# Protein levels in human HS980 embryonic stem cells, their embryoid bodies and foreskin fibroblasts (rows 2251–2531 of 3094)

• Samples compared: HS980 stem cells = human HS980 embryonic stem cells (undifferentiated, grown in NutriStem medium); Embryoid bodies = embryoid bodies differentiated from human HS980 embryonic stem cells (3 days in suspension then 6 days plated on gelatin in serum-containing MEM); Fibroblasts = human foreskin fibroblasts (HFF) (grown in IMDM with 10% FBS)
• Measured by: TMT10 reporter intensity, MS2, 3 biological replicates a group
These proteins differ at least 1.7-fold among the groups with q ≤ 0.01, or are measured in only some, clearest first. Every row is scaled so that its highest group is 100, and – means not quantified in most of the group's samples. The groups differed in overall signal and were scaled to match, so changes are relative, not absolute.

| Gene | Name | HS980 stem cells | Embryoid bodies | Fibroblasts |
| --- | --- | --- | --- | --- |
| SETDB1 | Histone-lysine N-methyltransferase SETDB1 | 100 | 86 | 55 |
| ILF2 | Interleukin enhancer-binding factor 2 | 100 | 94 | 50 |
| MBD3 | Methyl-CpG-binding domain protein 3 | 100 | 94 | 55 |
| ACP2 | Lysosomal acid phosphatase | 49 | 100 | 82 |
| ARMC6 | Armadillo repeat-containing protein 6 | 100 | 55 | 61 |
| SPAG5 | Sperm-associated antigen 5 | 100 | 54 | 69 |
| SVBP | Small vasohibin-binding protein | 100 | 76 | 47 |
| METTL3 | N(6)-adenosine-methyltransferase catalytic subunit METTL3 | 98 | 100 | 55 |
| UBXN6 | UBX domain-containing protein 6 | 52 | 58 | 100 |
| DHRS1 | Dehydrogenase/reductase SDR family member 1 | 41 | 71 | 100 |
| USP13 | Ubiquitin carboxyl-terminal hydrolase 13 | 71 | 54 | 100 |
| CISD1 | CDGSH iron-sulfur domain-containing protein 1 | 100 | 84 | 55 |
| VAMP7 | Vesicle-associated membrane protein 7 | 54 | 70 | 100 |
| ANKRD52 | Serine/threonine-protein phosphatase 6 regulatory ankyrin repeat subunit C | 56 | 52 | 100 |
| TCF7L1 | Transcription factor 7-like 1 | 100 | 59 | 47 |
| SMARCA1 | SWI/SNF-related matrix-associated actin-dependent regulator of chromatin subfamily A member 1 | 100 | 88 | 55 |
| SNRPG/SNRPGP15 | Small nuclear ribonucleoprotein G | 100 | 98 | 56 |
| CYTH3 | Cytohesin-3 | 54 | 59 | 100 |
| EVI5L | EVI5-like protein | 48 | 60 | 100 |
| OS9 | Protein OS-9 | 56 | 57 | 100 |
| PPIB | Peptidyl-prolyl cis-trans isomerase B | 55 | 64 | 100 |
| EML2 | Echinoderm microtubule-associated protein-like 2 | 50 | 74 | 100 |
| DHX32 | Putative pre-mRNA-splicing factor ATP-dependent RNA helicase DHX32 | 55 | 100 | 80 |
| TSC22D4 | TSC22 domain family protein 4 | 54 | 81 | 100 |
| KDM2B | Lysine-specific demethylase 2B | 100 | 67 | 52 |
| KLC1 | Kinesin light chain 1 | 54 | 53 | 100 |
| FLII | Protein flightless-1 homolog | 55 | 63 | 100 |
| ABHD17B | Alpha/beta hydrolase domain-containing protein 17B | 100 | 58 | 50 |
| ORC6 | Origin recognition complex subunit 6 | 100 | 60 | 49 |
| HEBP2 | Heme-binding protein 2 | 55 | 87 | 100 |
| CTCF | Transcriptional repressor CTCF | 100 | 84 | 55 |
| TK1 | Thymidine kinase, cytosolic | 100 | 59 | 56 |
| CALCOCO1 | Calcium-binding and coiled-coil domain-containing protein 1 | 55 | 69 | 100 |
| UVRAG | UV radiation resistance-associated gene protein | 53 | 67 | 100 |
| HLTF | Helicase-like transcription factor | 100 | 55 | 78 |
| DZIP3 | E3 ubiquitin-protein ligase DZIP3 | 100 | 70 | 53 |
| TSC22D2 | TSC22 domain family protein 2 | 50 | 74 | 100 |
| GPR180 | Integral membrane protein GPR180 | 58 | 48 | 100 |
| NAPRT | Nicotinate phosphoribosyltransferase | 55 | 100 | 69 |
| SDCBP | Syntenin-1 | 55 | 100 | 87 |
| UBE2T | Ubiquitin-conjugating enzyme E2 T | 100 | 56 | 59 |
| RRAGA/RRAGB | Ras-related GTP-binding protein A | 55 | 77 | 100 |
| PIR | Pirin | 100 | 61 | 53 |
| FBXL6 | F-box/LRR-repeat protein 6 | 100 | 51 | 51 |
| ST13/ST13P4/ST13P5 | Hsc70-interacting protein | 82 | 100 | 53 |
| TRIM3 | Tripartite motif-containing protein 3 | 50 | 70 | 100 |
| SNX17 | Sorting nexin-17 | 57 | 56 | 100 |
| PLXNB2 | Plexin-B2 | 55 | 63 | 100 |
| CA5B | Carbonic anhydrase 5B, mitochondrial | 43 | 100 | 68 |
| POLR3K | DNA-directed RNA polymerase III subunit RPC10 | 100 | 65 | 50 |
| TMEM9 | Proton-transporting V-type ATPase complex assembly regulator TMEM9 | 68 | 100 | 50 |
| NAGLU | Alpha-N-acetylglucosaminidase | 55 | 87 | 100 |
| RASA2 | Ras GTPase-activating protein 2 | 54 | 66 | 100 |
| SCYL1 | N-terminal kinase-like protein | 55 | 62 | 100 |
| HNRNPU | Heterogeneous nuclear ribonucleoprotein U | 89 | 100 | 56 |
| SYNJ2 | Synaptojanin-2 | 55 | 76 | 100 |
| UBE2O | (E3-independent) E2 ubiquitin-conjugating enzyme | 100 | 61 | 55 |
| PAPOLG | Poly(A) polymerase gamma | 100 | 71 | 45 |
| TOP2B | DNA topoisomerase 2-beta | 100 | 85 | 55 |
| L2HGDH | L-2-hydroxyglutarate dehydrogenase, mitochondrial | 95 | 100 | 56 |
| FIS1 | Mitochondrial fission 1 protein | 54 | 68 | 100 |
| SLX9 | Ribosome biogenesis protein SLX9 homolog | 100 | 56 | 58 |
| DCK | Deoxycytidine kinase | 51 | 58 | 100 |
| LAMTOR3 | Ragulator complex protein LAMTOR3 | 54 | 100 | 90 |
| H1-4 | Histone H1.4 | 85 | 100 | 55 |
| ITCH | E3 ubiquitin-protein ligase Itchy homolog | 53 | 64 | 100 |
| HSD17B1 | 17-beta-hydroxysteroid dehydrogenase type 1 | 41 | 100 | 40 |
| LMAN1 | Protein ERGIC-53 | 55 | 64 | 100 |
| UCHL1 | Ubiquitin carboxyl-terminal hydrolase isozyme L1 | 100 | 54 | 55 |
| ABRAXAS1 | BRCA1-A complex subunit Abraxas 1 | 100 | 84 | 53 |
| HSPA13 | Heat shock 70 kDa protein 13 | 67 | 55 | 100 |
| MARK1 | Serine/threonine-protein kinase MARK1 | 100 | 98 | 44 |
| PPM1E | Protein phosphatase 1E | 100 | 73 | 47 |
| GK/GK3 | Glycerol kinase | 90 | 55 | 100 |
| RAB2A | Ras-related protein Rab-2A | 55 | 73 | 100 |
| DPF2 | Zinc finger protein ubi-d4 | 100 | 97 | 56 |
| GLI2 | Zinc finger protein GLI2 | 31 | 41 | 100 |
| NIPSNAP1 | Protein NipSnap homolog 1 | 90 | 100 | 56 |
| MAPK1 | Mitogen-activated protein kinase 1 | 56 | 64 | 100 |
| TEAD4 | Transcriptional enhancer factor TEF-3 | 100 | 67 | 51 |
| RIPK2 | Receptor-interacting serine/threonine-protein kinase 2 | 59 | 54 | 100 |
| GLMN | Glomulin | 100 | 76 | 55 |
| TAP1 | Antigen peptide transporter 1 | 48 | 48 | 100 |
| DHX15 | ATP-dependent RNA helicase DHX15 | 100 | 86 | 56 |
| ATRX | Transcriptional regulator ATRX | 100 | 97 | 56 |
| RTN4 | Reticulon | 50 | 48 | 100 |
| BAIAP2L1 | BAR/IMD domain-containing adapter protein 2-like 1 | 89 | 100 | 56 |
| CHAC2 | Glutathione-specific gamma-glutamylcyclotransferase 2 | 100 | 49 | 66 |
| ZCCHC3 | Zinc finger CCHC domain-containing protein 3 | 100 | 92 | 56 |
| SORBS3 | Vinexin | 52 | 74 | 100 |
| ASF1A | Histone chaperone ASF1A | 100 | 84 | 51 |
| WASHC2A | WASH complex subunit 2A | 55 | 70 | 100 |
| MLX | Max-like protein X | 100 | 48 | 78 |
| NDUFAF7 | Protein arginine methyltransferase NDUFAF7, mitochondrial | 100 | 75 | 54 |
| CDC42BPA | Serine/threonine-protein kinase MRCK alpha | 55 | 58 | 100 |
| RHPN2 | Rhophilin-2 | 96 | 100 | 56 |
| TRIO | Triple functional domain protein | 42 | 57 | 100 |
| RMDN1 | Regulator of microtubule dynamics protein 1 | 52 | 65 | 100 |
| CA8 | Carbonic anhydrase-related protein | 100 | 64 | 49 |
| CHD7 | Chromodomain-helicase-DNA-binding protein 7 | 79 | 100 | 53 |
| CLEC11A | C-type lectin domain family 11 member A | 35 | 59 | 100 |
| MAOB | Amine oxidase [flavin-containing] B | 100 | 79 | 50 |
| DYNC1LI2 | Cytoplasmic dynein 1 light intermediate chain 2 | 55 | 68 | 100 |
| ABCC4 | ATP-binding cassette sub-family C member 4 | 55 | 74 | 100 |
| TRIM25 | E3 ubiquitin/ISG15 ligase TRIM25 | 55 | 72 | 100 |
| HSD11B2 | 11-beta-hydroxysteroid dehydrogenase type 2 | 58 | 100 | 46 |
| DDX17 | Probable ATP-dependent RNA helicase DDX17 | 88 | 100 | 56 |
| RSU1 | Ras suppressor protein 1 | 55 | 79 | 100 |
| GATC | Glutamyl-tRNA(Gln) amidotransferase subunit C, mitochondrial | 100 | 57 | 53 |
| TCEA1 | Transcription elongation factor A protein 1 | 100 | 99 | 56 |
| POLD1 | DNA polymerase delta catalytic subunit | 100 | 81 | 56 |
| GEMIN7 | Gem-associated protein 7 | 100 | 61 | 48 |
| RRP15 | RRP15-like protein | 100 | 58 | 57 |
| TFB1M | Dimethyladenosine transferase 1, mitochondrial | 100 | 69 | 54 |
| CKS2 | Cyclin-dependent kinases regulatory subunit 2 | 100 | 88 | 52 |
| IDI1 | Isopentenyl-diphosphate Delta-isomerase 1 | 100 | 56 | 71 |
| ITPR3 | Inositol 1,4,5-trisphosphate-gated calcium channel ITPR3 | 54 | 62 | 100 |
| KDM5B | Lysine-specific demethylase 5B | 100 | 82 | 55 |
| BASP1 | Brain acid soluble protein 1 | 47 | 100 | 68 |
| AP1G2 | AP-1 complex subunit gamma-like 2 | 78 | 100 | 54 |
| PAIP2 | Polyadenylate-binding protein-interacting protein 2 | 100 | 59 | 52 |
| CETN2 | Centrin-2 | 100 | 94 | 55 |
| MYO5C | Unconventional myosin-Vc | 100 | 81 | 55 |
| HAPLN3 | Hyaluronan and proteoglycan link protein 3 | 100 | 44 | 42 |
| ALG13 | UDP-N-acetylglucosamine transferase subunit ALG13 | 100 | 61 | 56 |
| ITFG1 | T-cell immunomodulatory protein | 46 | 65 | 100 |
| GPR108 | Protein GPR108 | 54 | 75 | 100 |
| MSMO1 | Methylsterol monooxygenase 1 | 100 | 72 | 46 |
| DLC1 | Rho GTPase-activating protein 7 | 49 | 59 | 100 |
| PHLDA3 | Pleckstrin homology-like domain family A member 3 | 62 | 55 | 100 |
| ECE1 | Endothelin-converting enzyme 1 | 60 | 57 | 100 |
| SLC38A10 | Solute carrier family 38 member 10 | 57 | 100 | 96 |
| DCTN4 | Dynactin subunit 4 | 56 | 65 | 100 |
| DSE | Dermatan-sulfate epimerase | 58 | 50 | 100 |
| CUL7 | Cullin-7 | 57 | 97 | 100 |
| SURF4 | Surfeit locus protein 4 | 56 | 62 | 100 |
| TCEAL8 | Transcription elongation factor A protein-like 8 | 100 | 86 | 48 |
| SRSF7 | Serine/arginine-rich splicing factor 7 | 100 | 86 | 53 |
| GALNT4 | Polypeptide N-acetylgalactosaminyltransferase 4 | 47 | 58 | 100 |
| CSTB | Cystatin-B | 55 | 58 | 100 |
| RER1 | Protein RER1 | 56 | 62 | 100 |
| CARMIL1 | F-actin-uncapping protein LRRC16A | 94 | 100 | 56 |
| MED16 | Mediator of RNA polymerase II transcription subunit 16 | 100 | 88 | 55 |
| TEAD1 | Transcriptional enhancer factor TEF-1 | 55 | 100 | 100 |
| FAHD2A | Oxaloacetate tautomerase FAHD2A, mitochondrial | 56 | 70 | 100 |
| LDHA | L-lactate dehydrogenase A chain | 38 | 21 | 100 |
| STX7 | Syntaxin-7 | 55 | 100 | 77 |
| CHD3 | Chromodomain-helicase-DNA-binding protein 3 | 53 | 94 | 100 |
| H3-3A/H3-5 | Histone H3.3 | 85 | 100 | 54 |
| ACTA2 | Actin, aortic smooth muscle | 56 | 93 | 100 |
| PPP1R3D | Protein phosphatase 1 regulatory subunit 3D | 44 | 100 | 82 |
| A0A1W2PRW1 |  | 100 | 60 | 49 |
| ANP32B | Acidic leucine-rich nuclear phosphoprotein 32 family member B | 56 | 100 | 77 |
| ERGIC3 | Endoplasmic reticulum-Golgi intermediate compartment protein 3 | 55 | 65 | 100 |
| ART5 | Ecto-ADP-ribosyltransferase 5 | 46 | 100 | 62 |
| KIF26B | Kinesin-like protein KIF26B | 31 | 53 | 100 |
| THSD4 | Thrombospondin type-1 domain-containing protein 4 | 35 | 42 | 100 |
| CTDSPL | CTD small phosphatase-like protein | 48 | 82 | 100 |
| SEMA3A | Semaphorin-3A | 58 | 53 | 100 |
| FMNL3 | Formin-like protein 3 | 78 | 51 | 100 |
| AFG1L | AFG1-like ATPase | 100 | 87 | 52 |
| LIMS2 | LIM and senescent cell antigen-like-containing domain protein 2 | 49 | 51 | 100 |
| UIMC1 | BRCA1-A complex subunit RAP80 | 100 | 76 | 54 |
| COL4A6 | Collagen alpha-6(IV) chain | 46 | 53 | 100 |
| TDP2 | Tyrosyl-DNA phosphodiesterase 2 | 100 | 73 | 51 |
| TST | Thiosulfate sulfurtransferase | 56 | 100 | 64 |
| AZI2 | 5-azacytidine-induced protein 2 | 47 | 52 | 100 |
| KIF18A | Kinesin-like protein KIF18A | 100 | 52 | 50 |
| NOL3 | Nucleolar protein 3 | 47 | 44 | 100 |
| FCGRT | IgG receptor FcRn large subunit p51 | 50 | 47 | 100 |
| SRSF5 | Serine/arginine-rich splicing factor 5 | 96 | 100 | 56 |
| ARL14EP | ARL14 effector protein | 100 | 92 | 56 |
| ECD | Protein ecdysoneless homolog | 100 | 64 | 56 |
| ZC3H8 | Zinc finger CCCH domain-containing protein 8 | 100 | 92 | 45 |
| HNRNPF | Heterogeneous nuclear ribonucleoprotein F | 90 | 100 | 56 |
| HEMK2 | Methyltransferase HEMK2 | 52 | 52 | 100 |
| SP110 | Sp110 nuclear body protein | 54 | 72 | 100 |
| BRD8 | Bromodomain-containing protein 8 | 100 | 84 | 56 |
| STAT3 | Signal transducer and activator of transcription 3 | 76 | 56 | 100 |
| RAD54B | DNA repair and recombination protein RAD54B | 100 | 57 | 56 |
| NFXL1 | NF-X1-type zinc finger protein NFXL1 | 100 | 79 | 55 |
| GEMIN4 | Gem-associated protein 4 | 100 | 67 | 56 |
| TCEAL7 | Transcription elongation factor A protein-like 7 | 87 | 100 | 51 |
| NOP53 | Ribosome biogenesis protein NOP53 | 100 | 59 | 57 |
| RIT1 | GTP-binding protein Rit1 | 35 | 100 | 85 |
| ZFYVE19 | Abscission/NoCut checkpoint regulator | 53 | 84 | 100 |
| DIRAS1 | GTP-binding protein Di-Ras1 | 58 | 40 | 100 |
| PNPO | Pyridoxine-5'-phosphate oxidase | 52 | 58 | 100 |
| OSBPL10 | Oxysterol-binding protein-related protein 10 | 100 | 69 | 54 |
| PCNA | Proliferating cell nuclear antigen | 100 | 71 | 55 |
| STX16 | Syntaxin-16 | 54 | 75 | 100 |
| PRP4K | Serine/threonine-protein kinase PRP4 homolog | 56 | 65 | 100 |
| GAN | Gigaxonin | 83 | 100 | 55 |
| ENSA | Alpha-endosulfine | 100 | 100 | 56 |
| RIGI | Antiviral innate immune response receptor RIG-I | 87 | 100 | 57 |
| TNFRSF19 | Tumor necrosis factor receptor superfamily member 19 | 46 | 86 | 100 |
| RNASEH2A | Ribonuclease H2 subunit A | 100 | 92 | 57 |
| NMT2 | Glycylpeptide N-tetradecanoyltransferase 2 | 54 | 58 | 100 |
| DCP2 | m7GpppN-mRNA hydrolase | 100 | 93 | 47 |
| TFAP2C | Transcription factor AP-2 gamma | 53 | 100 | 62 |
| PRR5-ARHGAP8 | PRR5-ARHGAP8 readthrough | 74 | 100 | 55 |
| ACADL | Long-chain specific acyl-CoA dehydrogenase, mitochondrial | 43 | 100 | 53 |
| OVCA2 | Esterase OVCA2 | 51 | 100 | 59 |
| VRK1 | Serine/threonine-protein kinase VRK1 | 100 | 93 | 56 |
| MGAT4B | Alpha-1,3-mannosyl-glycoprotein 4-beta-N-acetylglucosaminyltransferase B | 50 | 59 | 100 |
| SECISBP2L | Selenocysteine insertion sequence-binding protein 2-like | 47 | 78 | 100 |
| TGFB1 | Transforming growth factor beta-1 proprotein | 48 | 46 | 100 |
| ZFP82 | Zinc finger protein 82 homolog | 100 | 70 | 53 |
| VPS39 | Vam6/Vps39-like protein | 56 | 77 | 100 |
| INPP5F | Phosphatidylinositide phosphatase SAC2 | 77 | 100 | 56 |
| RABGGTA | Geranylgeranyl transferase type-2 subunit alpha | 56 | 78 | 100 |
| GALNT16 | Polypeptide N-acetylgalactosaminyltransferase 16 | 100 | 45 | 68 |
| RMI1 | RecQ-mediated genome instability protein 1 | 100 | 69 | 51 |
| KCNQ5 | Potassium voltage-gated channel subfamily KQT member 5 | 42 | 57 | 100 |
| KIAA1143 | Uncharacterized protein KIAA1143 | 100 | 75 | 56 |
| PLA2G15 | Lysosomal phospholipase A and acyltransferase | 56 | 83 | 100 |
| UTP14A | U3 small nucleolar RNA-associated protein 14 homolog A | 100 | 64 | 57 |
| HNRNPDL | Heterogeneous nuclear ribonucleoprotein D-like | 100 | 90 | 55 |
| DIDO1 | Death-inducer obliterator 1 | 100 | 68 | 56 |
| HNRNPL | Heterogeneous nuclear ribonucleoprotein L | 100 | 100 | 58 |
| ZKSCAN1 | Zinc finger protein with KRAB and SCAN domains 1 | 49 | 68 | 100 |
| ATP6AP2 | Renin receptor | 100 | 75 | 56 |
| TRA2B | Transformer-2 protein homolog beta | 100 | 93 | 57 |
| DHPS | Deoxyhypusine synthase | 79 | 56 | 100 |
| KIAA0513 | Uncharacterized protein KIAA0513 | 50 | 61 | 100 |
| CDC25A | M-phase inducer phosphatase 1 | 100 | 55 | 37 |
| PRMT1 | Protein arginine N-methyltransferase 1 | 100 | 76 | 56 |
| DDI2 | Protein DDI1 homolog 2 | 84 | 100 | 57 |
| MYSM1 | Deubiquitinase MYSM1 | 100 | 62 | 50 |
| MARCKS | Myristoylated alanine-rich C-kinase substrate | 67 | 55 | 100 |
| MAK16 | Protein MAK16 homolog | 100 | 81 | 56 |
| PQBP1 | Polyglutamine-binding protein 1 | 100 | 69 | 51 |
| ISOC1 | Isochorismatase domain-containing protein 1 | 83 | 100 | 56 |
| PRKAR2A | cAMP-dependent protein kinase type II-alpha regulatory subunit | 56 | 69 | 100 |
| TSTD2 | Thiosulfate sulfurtransferase/rhodanese-like domain-containing protein 2 | 100 | 79 | 51 |
| ZNF384 | Zinc finger protein 384 | 85 | 100 | 57 |
| TRNP1 | TMF-regulated nuclear protein 1 | 50 | 42 | 100 |
| ARL4C | ADP-ribosylation factor-like protein 4C | 44 | 97 | 100 |
| ARPC1A | Actin related protein 2/3 complex subunit 1A | 56 | 71 | 100 |
| TBC1D10A | TBC1 domain family member 10A | 57 | 100 | 92 |
| TLN2 | Talin-2 | 57 | 100 | 82 |
| GRAMD1B | Protein Aster-B | 44 | 43 | 100 |
| PDIA5 | Protein disulfide-isomerase A5 | 57 | 100 | 84 |
| EYA3 | Protein phosphatase EYA3 | 100 | 77 | 54 |
| SPTBN2 | Spectrin beta chain, non-erythrocytic 2 | 71 | 100 | 53 |
| ASB6 | Ankyrin repeat and SOCS box protein 6 | 49 | 62 | 100 |
| MPP7 | MAGUK p55 subfamily member 7 | 64 | 100 | 52 |
| CDK9 | Cyclin-dependent kinase 9 | 100 | 81 | 57 |
| PHF6 | PHD finger protein 6 | 100 | 92 | 57 |
| ZNF385A | Zinc finger protein 385A | 59 | 100 | 50 |
| FOXO3 | Forkhead box protein O3 | 52 | 98 | 100 |
| U2SURP | U2 snRNP-associated SURP motif-containing protein | 100 | 86 | 57 |
| PLD3 | 5'-3' exonuclease PLD3 | 100 | 97 | 58 |
| PRR14 | Proline-rich protein 14 | 44 | 77 | 100 |
| STIL | SCL-interrupting locus protein | 100 | 52 | 44 |
| CHORDC1 | Cysteine and histidine-rich domain-containing protein 1 | 100 | 71 | 54 |
| NATD1 | Protein NATD1 | 64 | 100 | 50 |
| C4orf33 | UPF0462 protein C4orf33 | 53 | 100 | 48 |
| FEN1 | Flap endonuclease 1 | 100 | 98 | 55 |
| GMPPA | Mannose-1-phosphate guanylyltransferase regulatory subunit alpha | 57 | 67 | 100 |
| STAM | Signal transducing adapter molecule 1 | 57 | 62 | 100 |
| EPB41L1 | Band 4.1-like protein 1 | 56 | 79 | 100 |
| ZNF48 | Zinc finger protein 48 | 100 | 56 | 42 |
| VAMP2 | Vesicle-associated membrane protein 2 | 51 | 73 | 100 |
| SP4 | Transcription factor Sp4 | 100 | 71 | 53 |
| GALNS | N-acetylgalactosamine-6-sulfatase | 51 | 99 | 100 |
| KHDRBS3 | KH domain-containing, RNA-binding, signal transduction-associated protein 3 | 55 | 100 | 59 |
| BMPR2 | Bone morphogenetic protein receptor type-2 | 47 | 54 | 100 |
| HCFC1 | Host cell factor 1 | 100 | 84 | 57 |
| CCDC117 | Coiled-coil domain-containing protein 117 | 100 | 99 | 56 |
| SUMO1 | Small ubiquitin-related modifier 1 | 100 | 78 | 54 |
| USP44 | Ubiquitin carboxyl-terminal hydrolase 44 | 100 | 60 | 51 |
| RPUSD4 | Pseudouridylate synthase RPUSD4, mitochondrial | 100 | 61 | 56 |
| DAAM1 | Disheveled-associated activator of morphogenesis 1 | 100 | 99 | 53 |
| PACS2 | Phosphofurin acidic cluster sorting protein 2 | 44 | 59 | 100 |
| RAB39A | Ras-related protein Rab-39A | 100 | 55 | 63 |
| SAFB | Scaffold attachment factor B1 | 92 | 100 | 57 |
| PSPH | Phosphoserine phosphatase | 100 | 59 | 57 |
| NT5DC3 | 5'-nucleotidase domain-containing protein 3 | 71 | 56 | 100 |
| LAS1L | Ribosomal biogenesis protein LAS1L | 100 | 82 | 53 |
| ZNF462 | Zinc finger protein 462 | 100 | 72 | 57 |